# NRF2 target proteins in human NCI-H1299 lung cancer cells with inducible ZNF746 and CDDO-Me treatment

Parental NCI-H1299 non-small cell lung cancer cells and lines carrying doxycycline-inducible wild-type ZNF746 (PARIS) or a C571A point mutant were left untreated or given doxycycline, CDDO-Me, or both. ZNF746 is a zinc-finger transcriptional repressor that accumulates in Parkinson's disease. CDDO-Me (bardoxolone methyl) is a synthetic triterpenoid that activates the antioxidant transcription factor NRF2 by modifying cysteines on its inhibitor KEAP1. A targeted mass spectrometry panel with heavy-isotope peptide standards measured NRF2 target genes and related proteins.

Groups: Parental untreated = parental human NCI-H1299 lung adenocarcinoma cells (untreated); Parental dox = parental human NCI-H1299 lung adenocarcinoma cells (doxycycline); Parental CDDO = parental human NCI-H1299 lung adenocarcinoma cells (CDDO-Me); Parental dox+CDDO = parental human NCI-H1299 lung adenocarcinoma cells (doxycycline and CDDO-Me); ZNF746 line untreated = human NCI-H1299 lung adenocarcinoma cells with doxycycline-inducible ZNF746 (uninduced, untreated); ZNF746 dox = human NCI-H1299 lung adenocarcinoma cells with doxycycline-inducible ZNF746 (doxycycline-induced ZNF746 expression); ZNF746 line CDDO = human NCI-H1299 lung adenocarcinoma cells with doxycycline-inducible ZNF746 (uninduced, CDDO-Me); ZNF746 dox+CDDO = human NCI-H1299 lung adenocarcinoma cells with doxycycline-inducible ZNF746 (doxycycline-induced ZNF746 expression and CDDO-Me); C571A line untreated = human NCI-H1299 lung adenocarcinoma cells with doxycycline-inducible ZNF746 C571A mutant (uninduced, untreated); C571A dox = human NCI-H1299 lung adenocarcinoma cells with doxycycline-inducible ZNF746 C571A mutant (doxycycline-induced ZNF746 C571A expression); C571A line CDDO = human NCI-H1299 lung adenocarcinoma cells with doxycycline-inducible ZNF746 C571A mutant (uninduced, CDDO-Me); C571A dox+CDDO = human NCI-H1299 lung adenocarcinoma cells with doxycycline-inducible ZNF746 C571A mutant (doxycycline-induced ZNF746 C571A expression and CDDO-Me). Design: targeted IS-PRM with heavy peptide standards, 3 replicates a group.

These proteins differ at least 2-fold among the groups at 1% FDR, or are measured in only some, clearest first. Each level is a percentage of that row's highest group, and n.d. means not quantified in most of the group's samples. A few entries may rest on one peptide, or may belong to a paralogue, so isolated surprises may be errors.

symbol	Parental untreated	Parental dox	Parental CDDO	Parental dox+CDDO	ZNF746 line untreated	ZNF746 dox	ZNF746 line CDDO	ZNF746 dox+CDDO	C571A line untreated	C571A dox	C571A line CDDO	C571A dox+CDDO
HMOX1	3	3	95	90	3	6	96	69	3	3	100	100
SRXN1	16	14	90	97	15	11	95	45	12	14	97	100
NR2F6	41	41	22	22	43	100	25	51	46	45	25	28
SQSTM1	28	27	92	88	31	56	91	73	29	33	95	100
NFE2L2	31	32	89	88	34	38	96	89	36	34	92	100
GCLM	31	30	100	99	33	29	99	68	32	30	99	94
CD273	n.d.	22	n.d.	18	26	100	20	63	25	n.d.	18	22
SLC7A11	18	24	85	90	21	29	82	100	n.d.	27	91	n.d.
GPX4	86	93	41	44	89	100	43	55	87	89	41	42
PIR	54	54	95	93	56	43	100	66	52	54	98	94
NQO1	48	49	99	100	52	43	96	60	49	42	95	90
DHFR	95	93	61	53	95	82	58	45	100	86	60	56
TXNRD1	60	57	94	100	61	41	83	59	40	41	82	75
DNAJB4	52	55	93	100	55	46	87	76	54	53	96	n.d.
MYC	77	82	53	47	80	95	62	72	79	100	63	66
ZNF746	n.d.	n.d.	n.d.	n.d.	n.d.	94	n.d.	93	n.d.	100	n.d.	91

Classic NRF2 targets such as HMOX1, SRXN1, GCLM, NQO1 and SLC7A11 rise strongly with CDDO-Me in all three lines. With wild-type ZNF746 induced, the CDDO-Me response is blunted (HMOX1 69 vs 96, SRXN1 45 vs 95, NQO1 60 vs 96), while the C571A mutant does not blunt it. ZNF746 is detected only in doxycycline-induced cells, and the panel covers a few dozen selected proteins, not the whole proteome.